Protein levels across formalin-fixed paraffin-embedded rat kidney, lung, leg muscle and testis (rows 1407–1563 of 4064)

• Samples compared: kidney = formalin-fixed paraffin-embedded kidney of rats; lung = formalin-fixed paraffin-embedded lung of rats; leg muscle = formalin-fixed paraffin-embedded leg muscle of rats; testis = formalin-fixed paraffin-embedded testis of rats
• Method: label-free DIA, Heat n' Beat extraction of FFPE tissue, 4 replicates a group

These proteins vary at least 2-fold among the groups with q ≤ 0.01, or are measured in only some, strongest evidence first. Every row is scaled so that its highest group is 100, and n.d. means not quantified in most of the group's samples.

Mrpl46 (Large ribosomal subunit protein mL46): kidney = 100, lung = 20, leg muscle = 52, testis = 39; Cyria: kidney = 19, lung = 100, leg muscle = 66, testis = 71; Ppa1: kidney = 26, lung = 34, leg muscle = 50, testis = 100; Mat2a (S-adenosylmethionine synthase): kidney = 100, lung = 29, leg muscle = 28, testis = 48; Map1a (Microtubule-associated protein 1A): kidney = 7, lung = 14, leg muscle = 100, testis = 10; Cenpv (Centromere protein V): kidney = 44, lung = 47, leg muscle = 27, testis = 100; Prmt5 (Protein arginine N-methyltransferase 5): kidney = 27, lung = 24, leg muscle = 39, testis = 100; ENSRNOG00000068816 (Large ribosomal subunit protein mL50): kidney = 100, lung = 24, leg muscle = 55, testis = 46; ENSRNOG00000064589 (Ig-like domain-containing protein): kidney = 16, lung = 100, leg muscle = 60, testis = 24; Gimap1: kidney = 23, lung = 100, leg muscle = 47, testis = 14; Irag1 (Inositol 1,4,5-triphosphate receptor associated 1): kidney = 9, lung = 100, leg muscle = n.d., testis = 15; Csnk1g1 (Casein kinase I isoform gamma-1): kidney = 100, lung = n.d., leg muscle = n.d., testis = 7; Gamt (Guanidinoacetate N-methyltransferase): kidney = 64, lung = 15, leg muscle = 46, testis = 100; Hspb8 (Heat shock protein beta-8): kidney = n.d., lung = 10, leg muscle = 100, testis = n.d.; Erp29 (Endoplasmic reticulum resident protein 29): kidney = 47, lung = 59, leg muscle = 22, testis = 100; Plin4 (Perilipin 4): kidney = n.d., lung = 6, leg muscle = 100, testis = n.d.; Nebl: kidney = 15, lung = 100, leg muscle = n.d., testis = n.d.; Msto1 (Protein misato homolog 1): kidney = 13, lung = 10, leg muscle = n.d., testis = 100; Prr33 (Proline rich 33): kidney = n.d., lung = 15, leg muscle = 100, testis = 12; Ccdc91 (Coiled-coil domain containing 91): kidney = 27, lung = 23, leg muscle = 46, testis = 100; Dpt (Dermatopontin): kidney = 9, lung = 60, leg muscle = 100, testis = 11; Dnajc13 (DnaJ heat shock protein family (Hsp40) member C13): kidney = 100, lung = 37, leg muscle = 13, testis = 47; Klhdc7a (Kelch domain containing 7A): kidney = 100, lung = 16, leg muscle = n.d., testis = n.d.; Spag1 (Sperm-associated antigen 1): kidney = 4, lung = 12, leg muscle = n.d., testis = 100; Tspan8: kidney = 21, lung = 100, leg muscle = 24, testis = n.d.; Faf2 (FAS-associated factor 2): kidney = 40, lung = 32, leg muscle = 20, testis = 100; Tns3 (Tensin 3): kidney = 31, lung = 100, leg muscle = n.d., testis = 20.
Tuba1c (Tubulin alpha-1C chain): kidney = 66, lung = 96, leg muscle = 25, testis = 100; Tfam (Transcription factor A, mitochondrial): kidney = 100, lung = 39, leg muscle = 91, testis = 28; Vamp4 (Vesicle-associated membrane protein 4): kidney = 10, lung = 41, leg muscle = n.d., testis = 100; Blvrb (Flavin reductase (NADPH)): kidney = 43, lung = 100, leg muscle = 31, testis = 36; Hsdl2 (Hydroxysteroid dehydrogenase-like protein 2): kidney = 100, lung = 24, leg muscle = 73, testis = 41; Nudt9 (ADP-ribose pyrophosphatase, mitochondrial): kidney = 24, lung = 20, leg muscle = 41, testis = 100; Sod1 (Superoxide dismutase [Cu-Zn]): kidney = 100, lung = 40, leg muscle = 18, testis = 41; Hnrnpul1 (Heterogeneous nuclear ribonucleoprotein U-like 1): kidney = 27, lung = 41, leg muscle = 26, testis = 100; Ces2g (Carboxylic ester hydrolase): kidney = 100, lung = 14, leg muscle = n.d., testis = n.d.; Sh3rf2 (E3 ubiquitin-protein ligase SH3RF2): kidney = 100, lung = n.d., leg muscle = n.d., testis = 5; Plekha7 (Pleckstrin homology domain containing A7): kidney = 100, lung = 14, leg muscle = n.d., testis = 20; Cyb5b (Cytochrome b5 type B): kidney = 100, lung = 21, leg muscle = 20, testis = 49; Kpnb1 (Importin subunit beta-1): kidney = 34, lung = 55, leg muscle = 36, testis = 100; Gstt1 (Glutathione S-transferase theta-1): kidney = 100, lung = 26, leg muscle = n.d., testis = 23; Wdr12 (Ribosome biogenesis protein WDR12): kidney = 19, lung = 28, leg muscle = n.d., testis = 100; Septin6: kidney = 26, lung = 100, leg muscle = 46, testis = 8; Mvp (Major vault protein): kidney = 100, lung = 91, leg muscle = 69, testis = 30; Mt-atp8 (ATP synthase F(0) complex subunit 8): kidney = 100, lung = 17, leg muscle = 75, testis = 18; Eea1 (Early endosome antigen 1): kidney = 100, lung = 56, leg muscle = 49, testis = 21; ENSRNOG00000066971 (Ig-like domain-containing protein): kidney = 20, lung = 100, leg muscle = 55, testis = 30; Maip1 (m-AAA protease-interacting protein 1, mitochondrial): kidney = 100, lung = 16, leg muscle = n.d., testis = 40; Snrpf (Small nuclear ribonucleoprotein F): kidney = 29, lung = 32, leg muscle = 21, testis = 100; Kdsr: kidney = 17, lung = 100, leg muscle = n.d., testis = 17; Tmod3 (Tropomodulin 3): kidney = 66, lung = 100, leg muscle = 49, testis = 28; Tes (Testin): kidney = 33, lung = 100, leg muscle = n.d., testis = 97; Mfn1 (Mitofusin-1): kidney = 21, lung = 20, leg muscle = 100, testis = 58; Mgam (Maltase-glucoamylase 2): kidney = 100, lung = 3, leg muscle = n.d., testis = 13.
Vars1 (Valine--tRNA ligase): kidney = 26, lung = 29, leg muscle = 53, testis = 100; Wnk1 (Serine/threonine-protein kinase WNK1): kidney = 22, lung = 51, leg muscle = 42, testis = 100; Dhfr (Dihydrofolate reductase): kidney = 100, lung = 28, leg muscle = n.d., testis = 35; Obsl1 (Obscurin-like protein 1): kidney = 14, lung = 20, leg muscle = 100, testis = 16; Akr1b8: kidney = 42, lung = 24, leg muscle = 24, testis = 100; Oxnad1 (Oxidoreductase NAD-binding domain-containing protein 1): kidney = 100, lung = 14, leg muscle = 26, testis = 13; Htra2 (Serine protease HTRA2, mitochondrial): kidney = 100, lung = 30, leg muscle = n.d., testis = 23; Fasn (Fatty acid synthase): kidney = 27, lung = 100, leg muscle = 78, testis = 56; Btaf1 (B-TFIID TATA-box binding protein associated factor 1): kidney = 13, lung = 14, leg muscle = n.d., testis = 100; Agfg1 (Arf-GAP domain and FG repeat-containing protein 1): kidney = 29, lung = 82, leg muscle = n.d., testis = 100; Ube2o ((E3-independent) E2 ubiquitin-conjugating enzyme): kidney = 23, lung = 73, leg muscle = 81, testis = 100; Ube2m (Charged multivesicular body protein 2A): kidney = 38, lung = 32, leg muscle = 42, testis = 100; Aldh3b1 (Aldehyde dehydrogenase): kidney = 18, lung = 100, leg muscle = n.d., testis = 31; Gsto2 (Glutathione S-transferase omega-2): kidney = 100, lung = 20, leg muscle = 35, testis = 82; Rac2 (small monomeric GTPase): kidney = 13, lung = 100, leg muscle = 66, testis = n.d.; Iscu (Iron-sulfur cluster assembly enzyme ISCU): kidney = 100, lung = 28, leg muscle = 25, testis = 53; Rdh16 (Retinol dehydrogenase 16): kidney = 100, lung = n.d., leg muscle = n.d., testis = 18; Atp6v1c1 (V-type proton ATPase subunit C 1): kidney = 100, lung = 28, leg muscle = 19, testis = 36; Ubac2 (Ubiquitin-associated domain-containing protein 2): kidney = 36, lung = 16, leg muscle = n.d., testis = 100; Elavl1 (ELAV-like protein 1): kidney = 39, lung = 46, leg muscle = 29, testis = 100; Renbp (N-acylglucosamine 2-epimerase): kidney = 100, lung = 50, leg muscle = 42, testis = 20; Cadm1 (Cell adhesion molecule 1): kidney = 15, lung = 100, leg muscle = n.d., testis = 74; Mtx1 (Metaxin-1): kidney = 68, lung = 25, leg muscle = 35, testis = 100; Alb (Albumin): kidney = 26, lung = 100, leg muscle = 45, testis = 23; Lrpprc (Leucine-rich PPR motif-containing protein, mitochondrial): kidney = 100, lung = 22, leg muscle = 61, testis = 46; Nap1l1 (Nucleosome assembly protein 1-like 1): kidney = 22, lung = 59, leg muscle = 25, testis = 100; Hif1an (Hypoxia inducible factor 1 subunit alpha inhibitor): kidney = 26, lung = 28, leg muscle = 100, testis = 22.
Serpinb6a: kidney = 36, lung = 100, leg muscle = 41, testis = 32; Timm21 (Mitochondrial import inner membrane translocase subunit Tim21): kidney = 100, lung = 21, leg muscle = 50, testis = 30; Taldo1 (Transaldolase): kidney = 100, lung = 71, leg muscle = 26, testis = 24; Rac1 (Ras-related C3 botulinum toxin substrate 1): kidney = 51, lung = 100, leg muscle = 39, testis = 25; Rbm4b (RNA-binding protein 4B): kidney = 36, lung = 24, leg muscle = n.d., testis = 100; Dnajb4 (DnaJ heat shock protein family (Hsp40) member B4): kidney = 27, lung = 71, leg muscle = 100, testis = 91; Osbpl11 (Oxysterol-binding protein): kidney = 29, lung = 58, leg muscle = 10, testis = 100; Edc4 (Enhancer of mRNA-decapping protein 4): kidney = 22, lung = 37, leg muscle = 22, testis = 100; Atp6v0d1 (V-type proton ATPase subunit): kidney = 100, lung = 25, leg muscle = 14, testis = 17; Adk (Adenosine kinase): kidney = 100, lung = 82, leg muscle = 28, testis = 60; Pcyox1 (Prenylcysteine oxidase 1): kidney = 40, lung = 45, leg muscle = 100, testis = 30; Dera (Deoxyribose-phosphate aldolase): kidney = 100, lung = 37, leg muscle = 22, testis = 20; Daam1 (Disheveled-associated activator of morphogenesis 1): kidney = 26, lung = 100, leg muscle = n.d., testis = 19; Apcs (Serum amyloid P-component): kidney = 58, lung = 100, leg muscle = 79, testis = 24; Marcks (Myristoylated alanine-rich C-kinase substrate): kidney = 21, lung = 100, leg muscle = 33, testis = 32; Steap4 (Metalloreductase STEAP4): kidney = 80, lung = n.d., leg muscle = 100, testis = 16; Atp2b4 (Plasma membrane calcium-transporting ATPase 4): kidney = 37, lung = 100, leg muscle = 17, testis = 47; Paox (Polyamine oxidase): kidney = 100, lung = 25, leg muscle = n.d., testis = 70; Irgm (Immunity-related GTPase family M protein): kidney = 24, lung = 100, leg muscle = 44, testis = 14; AABR07061001.1 (Ig-like domain-containing protein): kidney = 33, lung = 100, leg muscle = 65, testis = 19; Lrrc47 (Leucine rich repeat containing 47): kidney = 31, lung = 35, leg muscle = 45, testis = 100; Lonp1 (Lon protease homolog, mitochondrial): kidney = 100, lung = 27, leg muscle = 32, testis = 31; Ift22 (Intraflagellar transport protein 22 homolog): kidney = 17, lung = 16, leg muscle = n.d., testis = 100; Naalad2 (N-acetylated-alpha-linked acidic dipeptidase 2): kidney = 9, lung = 87, leg muscle = n.d., testis = 100; Gemin7 (Gem-associated protein 7): kidney = 19, lung = 26, leg muscle = n.d., testis = 100; H4f3 (H1.3 linker histone, cluster member): kidney = 52, lung = 100, leg muscle = 53, testis = 14; Dlgap4 (Disks large-associated protein 4): kidney = 23, lung = 100, leg muscle = n.d., testis = 66.
Mrpl15 (Large ribosomal subunit protein uL15m): kidney = 100, lung = 22, leg muscle = 71, testis = 53; Tekt1 (Tektin-1): kidney = n.d., lung = 20, leg muscle = n.d., testis = 100; Cnbp (CCHC-type zinc finger nucleic acid binding protein): kidney = 31, lung = 35, leg muscle = 33, testis = 100; Poldip2 (Polymerase delta-interacting protein 2): kidney = 100, lung = 27, leg muscle = 64, testis = 35; Dclk1 (Doublecortin-like kinase 1): kidney = 44, lung = 100, leg muscle = 51, testis = 7; Cpped1 (Serine/threonine-protein phosphatase CPPED1): kidney = 100, lung = 35, leg muscle = 84, testis = 32; Sdr39u1 (Short chain dehydrogenase/reductase family 39U, member 1): kidney = 19, lung = n.d., leg muscle = n.d., testis = 100; Ccdc136 (Coiled-coil domain containing 136): kidney = 14, lung = n.d., leg muscle = n.d., testis = 100; Abcg3l4 (ATP-binding cassette, subfamily G (WHITE), member 3-like 4): kidney = 40, lung = 100, leg muscle = 26, testis = 16; Cbl (E3 ubiquitin-protein ligase CBL): kidney = 24, lung = 56, leg muscle = n.d., testis = 100; Abca3 (Phospholipid-transporting ATPase ABCA3): kidney = 25, lung = 100, leg muscle = n.d., testis = 48; H1-5 (Histone H1.5): kidney = 39, lung = 100, leg muscle = 45, testis = 15; Tubb4b (Tubulin beta chain): kidney = 41, lung = 41, leg muscle = 27, testis = 100; Gna11 (Guanine nucleotide-binding protein subunit alpha-11): kidney = 100, lung = 95, leg muscle = 32, testis = 38; Anxa2 (Annexin A2): kidney = 27, lung = 100, leg muscle = 44, testis = 24; Sh3kbp1 (SH3 domain-containing kinase-binding protein 1): kidney = 17, lung = 34, leg muscle = 100, testis = 72; Plcd1: kidney = 26, lung = 100, leg muscle = 63, testis = 35; Upf1 (Regulator of nonsense transcripts 1): kidney = 58, lung = 42, leg muscle = 33, testis = 100; Sacm1l (Phosphatidylinositol-3-phosphatase SAC1): kidney = 100, lung = 68, leg muscle = 37, testis = 29; Pdzd11: kidney = 100, lung = n.d., leg muscle = n.d., testis = 13; Pea15 (Astrocytic phosphoprotein PEA-15): kidney = 21, lung = 58, leg muscle = 24, testis = 100; Dpysl3 (Dihydropyrimidinase-related protein 3): kidney = 30, lung = 100, leg muscle = 53, testis = 43; Safb2 (Scaffold attachment factor B2): kidney = 100, lung = 97, leg muscle = 20, testis = 83; Isoc1 (Isochorismatase domain-containing protein 1): kidney = 100, lung = 26, leg muscle = 33, testis = 43; Ehd1 (EH domain-containing protein 1): kidney = 57, lung = 100, leg muscle = 33, testis = 34; Yod1 (Ubiquitin thioesterase OTU1): kidney = 13, lung = 58, leg muscle = n.d., testis = 100; Add1 (Alpha-adducin): kidney = 100, lung = 82, leg muscle = 32, testis = 33.
Tax1bp1 (Tax1-binding protein 1 homolog): kidney = 25, lung = 32, leg muscle = n.d., testis = 100; Serpind1 (Heparin cofactor 2): kidney = 16, lung = 100, leg muscle = n.d., testis = 20; Saal1 (Protein SAAL1): kidney = 16, lung = 40, leg muscle = n.d., testis = 100; Sgsh (N-sulfoglucosamine sulfohydrolase): kidney = 70, lung = 80, leg muscle = 100, testis = 23; Tmsb4x (Thymosin beta-4): kidney = 18, lung = 100, leg muscle = 23, testis = 22; Hnrnph3 (Heterogeneous nuclear ribonucleoprotein H3): kidney = 32, lung = 44, leg muscle = 29, testis = 100; Tsc22d2 (TSC22 domain family, member 2): kidney = 17, lung = 20, leg muscle = n.d., testis = 100; Ndufs8 (NADH dehydrogenase [ubiquinone] iron-sulfur protein 8, mitochondrial): kidney = 100, lung = 21, leg muscle = 74, testis = 22; Nt5c3b (7-methylguanosine phosphate-specific 5'-nucleotidase): kidney = 29, lung = 28, leg muscle = 32, testis = 100; Spata6 (Spermatogenesis-associated protein 6): kidney = n.d., lung = 16, leg muscle = 100, testis = 46; Map7 (Microtubule-associated protein 7): kidney = 100, lung = 23, leg muscle = n.d., testis = 80; Cep131 (Centrosomal protein 131): kidney = 13, lung = 29, leg muscle = n.d., testis = 100; Spr (Sepiapterin reductase): kidney = 100, lung = 48, leg muscle = 25, testis = 56; Eci2 (Enoyl-CoA delta isomerase 2): kidney = 100, lung = 26, leg muscle = 35, testis = 27; Zfp326 (DBIRD complex subunit ZNF326): kidney = 56, lung = 26, leg muscle = n.d., testis = 100; Hnrnpa0 (Heterogeneous nuclear ribonucleoprotein A0): kidney = 24, lung = 43, leg muscle = 26, testis = 100; Lmod1 (Leiomodin-1): kidney = 12, lung = 100, leg muscle = 56, testis = 38; Slc3a2 (Amino acid transporter heavy chain SLC3A2): kidney = 100, lung = 31, leg muscle = 27, testis = 92; Arvcf (Splicing regulator ARVCF): kidney = 100, lung = 59, leg muscle = n.d., testis = 22; Abhd11 (sn-1-specific diacylglycerol lipase ABHD11): kidney = 100, lung = 30, leg muscle = 49, testis = 25; Timm8b (Mitochondrial import inner membrane translocase subunit Tim8 B): kidney = 86, lung = 15, leg muscle = 100, testis = 57; Uchl5 (Ubiquitin carboxyl-terminal hydrolase): kidney = 29, lung = 31, leg muscle = 29, testis = 100.